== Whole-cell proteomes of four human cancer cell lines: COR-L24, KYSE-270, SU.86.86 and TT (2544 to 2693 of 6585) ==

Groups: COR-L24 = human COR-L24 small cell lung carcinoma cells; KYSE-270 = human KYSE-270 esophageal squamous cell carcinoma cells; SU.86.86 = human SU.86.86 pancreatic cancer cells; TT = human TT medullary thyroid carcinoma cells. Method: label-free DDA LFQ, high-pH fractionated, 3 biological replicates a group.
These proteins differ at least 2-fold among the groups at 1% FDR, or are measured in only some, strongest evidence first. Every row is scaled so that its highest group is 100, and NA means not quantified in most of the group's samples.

• Ras-related protein Rab-25 (RAB25) [COR-L24 = NA, KYSE-270 = 25, SU.86.86 = 92, TT = 100]
• Telomere-associated protein RIF1 (RIF1) [COR-L24 = 72, KYSE-270 = 41, SU.86.86 = 100, TT = 30]
• Transcription termination factor 3, mitochondrial (MTERF3) [COR-L24 = 25, KYSE-270 = 43, SU.86.86 = 100, TT = 21]
• Cell surface hyaluronidase CEMIP2 (CEMIP2) [COR-L24 = 2, KYSE-270 = 41, SU.86.86 = 100, TT = 61]
• Alpha-N-acetylgalactosaminidase (NAGA) [COR-L24 = 16, KYSE-270 = 19, SU.86.86 = 59, TT = 100]
• Epoxide hydrolase 1 (EPHX1) [COR-L24 = 83, KYSE-270 = 54, SU.86.86 = 30, TT = 100]
• Threonine--tRNA ligase 1, cytoplasmic (TARS1) [COR-L24 = 100, KYSE-270 = 73, SU.86.86 = 41, TT = 28]
• Extended synaptotagmin-1 (ESYT1) [COR-L24 = 25, KYSE-270 = 38, SU.86.86 = 30, TT = 100]
• G-rich sequence factor 1 (GRSF1) [COR-L24 = 18, KYSE-270 = 50, SU.86.86 = 100, TT = 42]
• Pumilio homolog 3 (PUM3) [COR-L24 = 35, KYSE-270 = 100, SU.86.86 = 68, TT = 29]
• N-acetyltransferase ESCO2 (ESCO2) [COR-L24 = 100, KYSE-270 = 61, SU.86.86 = 24, TT = 17]
• Chromobox protein homolog 3 (CBX3) [COR-L24 = 41, KYSE-270 = 100, SU.86.86 = 84, TT = 30]
• Glycerol-3-phosphate phosphatase (PGP) [COR-L24 = 57, KYSE-270 = 18, SU.86.86 = 55, TT = 100]
• F-box/LRR-repeat protein 20 (FBXL20) [COR-L24 = 100, KYSE-270 = 30, SU.86.86 = 9, TT = 37]
• Far upstream element-binding protein 3 (FUBP3) [COR-L24 = 28, KYSE-270 = 86, SU.86.86 = 100, TT = 60]
• Proteasome adapter and scaffold protein ECM29 (ECPAS) [COR-L24 = 26, KYSE-270 = 100, SU.86.86 = 50, TT = 55]
• Histone-lysine N-methyltransferase SETMAR (SETMAR) [COR-L24 = 19, KYSE-270 = 100, SU.86.86 = NA, TT = 7]
• Adenosylhomocysteinase (AHCY) [COR-L24 = 100, KYSE-270 = 45, SU.86.86 = 29, TT = 62]
• E3 ubiquitin-protein ligase Midline-1 (MID1) [COR-L24 = 25, KYSE-270 = 100, SU.86.86 = 15, TT = 15]
• MMS19 nucleotide excision repair protein homolog (MMS19) [COR-L24 = 100, KYSE-270 = 29, SU.86.86 = 26, TT = 75]
• Junctional cadherin 5-associated protein (JCAD) [COR-L24 = NA, KYSE-270 = 10, SU.86.86 = 100, TT = NA]
• Kinesin light chain 1 (KLC1) [COR-L24 = 100, KYSE-270 = 33, SU.86.86 = 28, TT = 97]
• Cyclin-dependent kinase 5 (CDK5) [COR-L24 = 100, KYSE-270 = 19, SU.86.86 = 22, TT = 89]
• ATP synthase F(1) complex subunit alpha, mitochondrial (ATP5F1A) [COR-L24 = 32, KYSE-270 = 53, SU.86.86 = 28, TT = 100]
• Small ribosomal subunit protein uS3m (MRPS24) [COR-L24 = 17, KYSE-270 = 74, SU.86.86 = 100, TT = 52]
• Ubiquitin-conjugating enzyme E2 S (UBE2S) [COR-L24 = 90, KYSE-270 = 23, SU.86.86 = 100, TT = 79]
• Guanine nucleotide-binding protein G(I)/G(S)/G(O) subunit gamma-12 (GNG12) [COR-L24 = NA, KYSE-270 = 100, SU.86.86 = 77, TT = 24]
• Ras-related protein Rab-32 (RAB32) [COR-L24 = NA, KYSE-270 = 15, SU.86.86 = 100, TT = 4]
• Sortilin-related receptor (SORL1) [COR-L24 = 29, KYSE-270 = 46, SU.86.86 = 30, TT = 100]
• C-X-C chemokine receptor type 4 (CXCR4) [COR-L24 = 100, KYSE-270 = 12, SU.86.86 = NA, TT = NA]
• Transmembrane emp24 domain-containing protein 1 (TMED1) [COR-L24 = 21, KYSE-270 = 100, SU.86.86 = 87, TT = 89]
• Transcription factor MafK (MAFK) [COR-L24 = 15, KYSE-270 = 65, SU.86.86 = 100, TT = 15]
• tRNA endonuclease ANKZF1 (ANKZF1) [COR-L24 = 100, KYSE-270 = 80, SU.86.86 = 36, TT = 21]
• Tudor domain-containing protein 3 (TDRD3) [COR-L24 = 44, KYSE-270 = 10, SU.86.86 = 14, TT = 100]
• Protein unc-119 homolog B (UNC119B) [COR-L24 = 100, KYSE-270 = 49, SU.86.86 = 23, TT = 43]
• Muscleblind-like protein 1 (MBNL1) [COR-L24 = 22, KYSE-270 = 100, SU.86.86 = 84, TT = 52]
• TATA box-binding protein-associated factor RNA polymerase I subunit B (TAF1B) [COR-L24 = 45, KYSE-270 = 75, SU.86.86 = 100, TT = 6]
• H/ACA ribonucleoprotein complex subunit DKC1 (DKC1) [COR-L24 = 31, KYSE-270 = 100, SU.86.86 = 63, TT = 33]
• Ephrin type-B receptor 4 (EPHB4) [COR-L24 = 100, KYSE-270 = 20, SU.86.86 = 65, TT = 16]
• Sorbin and SH3 domain-containing protein 1 (SORBS1) [COR-L24 = 100, KYSE-270 = 22, SU.86.86 = 12, TT = 45]
• Trafficking protein particle complex subunit 14 (TRAPPC14) [COR-L24 = 10, KYSE-270 = NA, SU.86.86 = NA, TT = 100]
• FERM domain-containing protein 5 (FRMD5) [COR-L24 = NA, KYSE-270 = 11, SU.86.86 = 100, TT = NA]
• NEDD8-activating enzyme E1 catalytic subunit (UBA3) [COR-L24 = 90, KYSE-270 = 27, SU.86.86 = 100, TT = 68]
• Short-chain specific acyl-CoA dehydrogenase, mitochondrial (ACADS) [COR-L24 = 41, KYSE-270 = 100, SU.86.86 = 47, TT = 17]
• Lysophospholipase-like protein 1 (LYPLAL1) [COR-L24 = 62, KYSE-270 = 42, SU.86.86 = 22, TT = 100]
• Ubiquitin-conjugating enzyme E2 R2 (UBE2R2) [COR-L24 = 57, KYSE-270 = 12, SU.86.86 = 30, TT = 100]
• RB1-inducible coiled-coil protein 1 (RB1CC1) [COR-L24 = 100, KYSE-270 = 35, SU.86.86 = 46, TT = 22]
• Unconventional myosin-Ie (MYO1E) [COR-L24 = 100, KYSE-270 = 60, SU.86.86 = 75, TT = 26]
• Cytoplasmic dynein 2 light intermediate chain 1 (DYNC2LI1) [COR-L24 = 100, KYSE-270 = 17, SU.86.86 = NA, TT = 8]
• F-box only protein 2 (FBXO2) [COR-L24 = NA, KYSE-270 = 57, SU.86.86 = 17, TT = 100]
• Large ribosomal subunit protein mL43 (MRPL43) [COR-L24 = 25, KYSE-270 = 72, SU.86.86 = 81, TT = 100]
• Dynein light chain 1, cytoplasmic (DYNLL1) [COR-L24 = 46, KYSE-270 = 35, SU.86.86 = 100, TT = 23]
• Mitochondrial genome maintenance exonuclease 1 (MGME1) [COR-L24 = 24, KYSE-270 = 100, SU.86.86 = 98, TT = 36]
• Mitogen-activated protein kinase kinase kinase kinase 4 (MAP4K4) [COR-L24 = 100, KYSE-270 = 23, SU.86.86 = 76, TT = 87]
• Something about silencing protein 10 (UTP3) [COR-L24 = 20, KYSE-270 = 100, SU.86.86 = 73, TT = 36]
• E3 ubiquitin-protein ligase SMURF2 (SMURF2) [COR-L24 = 100, KYSE-270 = 16, SU.86.86 = 89, TT = NA]
• Pantothenate kinase 2, mitochondrial (PANK2) [COR-L24 = 100, KYSE-270 = 12, SU.86.86 = 2, TT = 20]
• Cysteine-rich motor neuron 1 protein (CRIM1) [COR-L24 = 7, KYSE-270 = 14, SU.86.86 = 100, TT = NA]
• Eukaryotic elongation factor 2 kinase (EEF2K) [COR-L24 = 9, KYSE-270 = 100, SU.86.86 = NA, TT = NA]
• ADP-ribose glycohydrolase OARD1 (OARD1) [COR-L24 = 100, KYSE-270 = 23, SU.86.86 = 20, TT = 59]
• Nuclear valosin-containing protein-like (NVL) [COR-L24 = 39, KYSE-270 = 100, SU.86.86 = 43, TT = 26]
• Mitochondrial import inner membrane translocase subunit Tim17-A (TIMM17A) [COR-L24 = 13, KYSE-270 = 72, SU.86.86 = 100, TT = 25]
• Ribose-5-phosphate isomerase (RPIA) [COR-L24 = 33, KYSE-270 = 88, SU.86.86 = 100, TT = 23]
• La-related protein 1 (LARP1) [COR-L24 = 59, KYSE-270 = 27, SU.86.86 = 60, TT = 100]
• RNA ligase 1 (RLIG1) [COR-L24 = 16, KYSE-270 = 56, SU.86.86 = 80, TT = 100]
• Copper chaperone for superoxide dismutase (CCS) [COR-L24 = 100, KYSE-270 = 18, SU.86.86 = 17, TT = 80]
• Cysteine desulfurase (NFS1) [COR-L24 = 25, KYSE-270 = 100, SU.86.86 = 64, TT = 77]
• Succinate dehydrogenase [ubiquinone] iron-sulfur subunit, mitochondrial (SDHB) [COR-L24 = 26, KYSE-270 = 100, SU.86.86 = 75, TT = 65]
• Hypoxia-inducible factor 1-alpha inhibitor (HIF1AN) [COR-L24 = 51, KYSE-270 = 32, SU.86.86 = 19, TT = 100]
• Alpha-catulin (CTNNAL1) [COR-L24 = 15, KYSE-270 = 100, SU.86.86 = 20, TT = 14]
• WD repeat-containing protein 54 (WDR54) [COR-L24 = 100, KYSE-270 = 11, SU.86.86 = 9, TT = 25]
• Protein Smaug homolog 2 (SAMD4B) [COR-L24 = 83, KYSE-270 = 21, SU.86.86 = 100, TT = 45]
• Beta-synuclein (SNCB) [COR-L24 = 100, KYSE-270 = 28, SU.86.86 = NA, TT = 14]
• Ribosomal protein uL30-like (RPL7L1) [COR-L24 = 26, KYSE-270 = 100, SU.86.86 = 88, TT = 46]
• Elongation factor 1-alpha 2 (EEF1A2) [COR-L24 = 100, KYSE-270 = 25, SU.86.86 = 40, TT = 27]
• Nuclear receptor subfamily 2 group C member 1 (NR2C1) [COR-L24 = 25, KYSE-270 = 100, SU.86.86 = 26, TT = 8]
• Exocyst complex component 8 (EXOC8) [COR-L24 = 42, KYSE-270 = 34, SU.86.86 = 28, TT = 100]
• Atypical kinase COQ8A, mitochondrial (COQ8A) [COR-L24 = 57, KYSE-270 = 100, SU.86.86 = 16, TT = 51]
• Aconitate hydratase, mitochondrial (ACO2) [COR-L24 = 44, KYSE-270 = 33, SU.86.86 = 40, TT = 100]
• Proton-coupled zinc antiporter SLC30A9, mitochondrial (SLC30A9) [COR-L24 = 18, KYSE-270 = 18, SU.86.86 = 31, TT = 100]
• Putative RNA polymerase II subunit B1 CTD phosphatase RPAP2 (RPAP2) [COR-L24 = 100, KYSE-270 = 91, SU.86.86 = NA, TT = 11]
• Protein NEDD1 (NEDD1) [COR-L24 = 100, KYSE-270 = 35, SU.86.86 = 25, TT = 42]
• Xylosyl- and glucuronyltransferase LARGE2 (LARGE2) [COR-L24 = 27, KYSE-270 = 100, SU.86.86 = 8, TT = 91]
• Claudin domain-containing protein 1 (CLDND1) [COR-L24 = 100, KYSE-270 = 21, SU.86.86 = 33, TT = 21]
• Mitochondrial proton/calcium exchanger protein (LETM1) [COR-L24 = 30, KYSE-270 = 66, SU.86.86 = 100, TT = 86]
• Striatin-3 (STRN3) [COR-L24 = 100, KYSE-270 = 20, SU.86.86 = 68, TT = 77]
• Ribosomal RNA processing protein 36 homolog (RRP36) [COR-L24 = 32, KYSE-270 = 84, SU.86.86 = 100, TT = 21]
• Prefoldin subunit 6 (PFDN6) [COR-L24 = 100, KYSE-270 = 37, SU.86.86 = 26, TT = 69]
• Dynamin-1-like protein (DNM1L) [COR-L24 = 100, KYSE-270 = 30, SU.86.86 = 29, TT = 28]
• Large ribosomal subunit protein bL17m (MRPL17) [COR-L24 = 21, KYSE-270 = 74, SU.86.86 = 100, TT = 63]
• Msx2-interacting protein (SPEN) [COR-L24 = 27, KYSE-270 = 100, SU.86.86 = 77, TT = 70]
• Inositol hexakisphosphate and diphosphoinositol-pentakisphosphate kinase 1 (PPIP5K1) [COR-L24 = 100, KYSE-270 = 7, SU.86.86 = NA, TT = 69]
• Src substrate cortactin (CTTN) [COR-L24 = 32, KYSE-270 = 45, SU.86.86 = 100, TT = 88]
• Perilipin-3 (PLIN3) [COR-L24 = 62, KYSE-270 = 70, SU.86.86 = 100, TT = 28]
• Leucine zipper putative tumor suppressor 2 (LZTS2) [COR-L24 = 87, KYSE-270 = 100, SU.86.86 = 17, TT = 60]
• Annexin A11 (ANXA11) [COR-L24 = 100, KYSE-270 = 33, SU.86.86 = 47, TT = 26]
• V-type proton ATPase subunit E 1 (ATP6V1E1) [COR-L24 = 95, KYSE-270 = 29, SU.86.86 = 32, TT = 100]
• Ribonuclease 3 (DROSHA) [COR-L24 = 38, KYSE-270 = 100, SU.86.86 = 70, TT = 20]
• Glutamate receptor ionotropic, NMDA 2A (GRIN2A) [COR-L24 = 40, KYSE-270 = 100, SU.86.86 = 83, TT = 6]
• Calumenin (CALU) [COR-L24 = 33, KYSE-270 = 26, SU.86.86 = 100, TT = 56]
• WD repeat-containing protein 75 (WDR75) [COR-L24 = 28, KYSE-270 = 95, SU.86.86 = 100, TT = 24]
• Protein tweety homolog 2 (TTYH2) [COR-L24 = 100, KYSE-270 = 10, SU.86.86 = NA, TT = 26]
• AN1-type zinc finger protein 2B (ZFAND2B) [COR-L24 = 100, KYSE-270 = 12, SU.86.86 = 19, TT = 40]
• Nucleolin (NCL) [COR-L24 = 38, KYSE-270 = 68, SU.86.86 = 100, TT = 31]
• Glutamyl-tRNA(Gln) amidotransferase subunit B, mitochondrial (GATB) [COR-L24 = 24, KYSE-270 = 72, SU.86.86 = 100, TT = 68]
• Calcium uniporter protein, mitochondrial (MCU) [COR-L24 = 18, KYSE-270 = 100, SU.86.86 = 48, TT = 38]
• Protein PRR14L (PRR14L) [COR-L24 = 26, KYSE-270 = 49, SU.86.86 = 100, TT = 20]
• Ragulator complex protein LAMTOR3 (LAMTOR3) [COR-L24 = 37, KYSE-270 = 3, SU.86.86 = 9, TT = 100]
• Aurora kinase A (AURKA) [COR-L24 = 100, KYSE-270 = 92, SU.86.86 = 87, TT = 24]
• Transcription elongation factor SPT4 (SUPT4H1) [COR-L24 = 27, KYSE-270 = 24, SU.86.86 = 100, TT = 26]
• R3H domain-containing protein 2 (R3HDM2) [COR-L24 = 100, KYSE-270 = 20, SU.86.86 = 11, TT = 33]
• FERM and PDZ domain-containing protein 1 (FRMPD1) [COR-L24 = 100, KYSE-270 = 40, SU.86.86 = 12, TT = NA]
• Growth hormone-inducible transmembrane protein (GHITM) [COR-L24 = 20, KYSE-270 = 62, SU.86.86 = 89, TT = 100]
• TBC1 domain family member 13 (TBC1D13) [COR-L24 = 100, KYSE-270 = 19, SU.86.86 = NA, TT = 89]
• Beta-centractin (ACTR1B) [COR-L24 = 100, KYSE-270 = 25, SU.86.86 = 20, TT = 73]
• Protein HGH1 homolog (HGH1) [COR-L24 = 43, KYSE-270 = 45, SU.86.86 = 17, TT = 100]
• Lysine-specific demethylase 5A (KDM5A) [COR-L24 = 48, KYSE-270 = 100, SU.86.86 = 67, TT = 16]
• Anion exchange protein 2 (SLC4A2) [COR-L24 = 100, KYSE-270 = 33, SU.86.86 = 80, TT = NA]
• Cyclin-dependent kinase 19 (CDK19) [COR-L24 = 54, KYSE-270 = 100, SU.86.86 = 73, TT = 15]
• Transmembrane protein 192 (TMEM192) [COR-L24 = 21, KYSE-270 = 19, SU.86.86 = 100, TT = 49]
• Activating molecule in BECN1-regulated autophagy protein 1 (AMBRA1) [COR-L24 = 48, KYSE-270 = 82, SU.86.86 = 100, TT = 14]
• 3-ketoacyl-CoA thiolase, peroxisomal (ACAA1) [COR-L24 = 25, KYSE-270 = 31, SU.86.86 = 100, TT = 25]
• Cyclic AMP-dependent transcription factor ATF-1 (ATF1) [COR-L24 = 57, KYSE-270 = 63, SU.86.86 = 100, TT = 17]
• Bcl-2 homologous antagonist/killer (BAK1) [COR-L24 = 28, KYSE-270 = 100, SU.86.86 = 92, TT = 20]
• GPI-anchor transamidase component GPAA1 (GPAA1) [COR-L24 = 41, KYSE-270 = 23, SU.86.86 = 41, TT = 100]
• Kelch-like protein 42 (KLHL42) [COR-L24 = 59, KYSE-270 = 11, SU.86.86 = 24, TT = 100]
• Prolyl 4-hydroxylase subunit alpha-2 (P4HA2) [COR-L24 = 29, KYSE-270 = 100, SU.86.86 = 42, TT = 60]
• Peptidyl-prolyl cis-trans isomerase FKBP7 (FKBP7) [COR-L24 = 24, KYSE-270 = 6, SU.86.86 = 11, TT = 100]
• PI-PLC X domain-containing protein 1 (PLCXD1) [COR-L24 = 100, KYSE-270 = NA, SU.86.86 = NA, TT = 9]
• Urokinase plasminogen activator surface receptor (PLAUR) [COR-L24 = NA, KYSE-270 = 20, SU.86.86 = 100, TT = NA]
• Coiled-coil domain-containing protein 149 (CCDC149) [COR-L24 = 11, KYSE-270 = NA, SU.86.86 = NA, TT = 100]
• Apoptosis regulator Bcl-2 (BCL2) [COR-L24 = 100, KYSE-270 = NA, SU.86.86 = 6, TT = 45]
• SWI/SNF-related matrix-associated actin-dependent regulator of chromatin subfamily A-like protein 1 (SMARCAL1) [COR-L24 = 9, KYSE-270 = 34, SU.86.86 = 100, TT = 43]
• Serine/threonine-protein kinase 38 (STK38) [COR-L24 = 100, KYSE-270 = 21, SU.86.86 = 26, TT = 23]
• Casein kinase I isoform gamma-1 (CSNK1G1) [COR-L24 = 100, KYSE-270 = 64, SU.86.86 = 25, TT = 9]
• Serine/threonine-protein phosphatase 2A 65 kDa regulatory subunit A beta isoform (PPP2R1B) [COR-L24 = 90, KYSE-270 = 68, SU.86.86 = 100, TT = 20]
• Leucine-rich PPR motif-containing protein, mitochondrial (LRPPRC) [COR-L24 = 31, KYSE-270 = 100, SU.86.86 = 90, TT = 47]
• DNA mismatch repair protein Msh6 (MSH6) [COR-L24 = 100, KYSE-270 = 70, SU.86.86 = 62, TT = 29]
• Protein disulfide-isomerase A5 (PDIA5) [COR-L24 = 35, KYSE-270 = 78, SU.86.86 = 100, TT = 28]
• TRAF2 and NCK-interacting protein kinase (TNIK) [COR-L24 = 100, KYSE-270 = 40, SU.86.86 = 46, TT = 20]
• HCLS1-associated protein X-1 (HAX1) [COR-L24 = 22, KYSE-270 = 67, SU.86.86 = 96, TT = 100]
• ATP-dependent RNA helicase DDX51 (DDX51) [COR-L24 = 31, KYSE-270 = 100, SU.86.86 = 64, TT = 23]
• DnaJ homolog subfamily C member 10 (DNAJC10) [COR-L24 = 43, KYSE-270 = 28, SU.86.86 = 85, TT = 100]
• Vacuolar protein sorting-associated protein 37A (VPS37A) [COR-L24 = 100, KYSE-270 = 23, SU.86.86 = 27, TT = 46]
• Dehydrogenase/reductase SDR family member 7 (DHRS7) [COR-L24 = 100, KYSE-270 = 30, SU.86.86 = 26, TT = 45]
• Succinate dehydrogenase [ubiquinone] flavoprotein subunit, mitochondrial (SDHA) [COR-L24 = 25, KYSE-270 = 100, SU.86.86 = 78, TT = 40]
• Terminal nucleotidyltransferase 4B (TENT4B) [COR-L24 = 15, KYSE-270 = 77, SU.86.86 = 100, TT = 42]
• Alpha-actinin-4 (ACTN4) [COR-L24 = 51, KYSE-270 = 29, SU.86.86 = 100, TT = 36]
• Glutaminyl-peptide cyclotransferase-like protein (QPCTL) [COR-L24 = 18, KYSE-270 = 100, SU.86.86 = 42, TT = 23]
• Ankyrin repeat domain-containing protein 54 (ANKRD54) [COR-L24 = 100, KYSE-270 = 19, SU.86.86 = 8, TT = 12]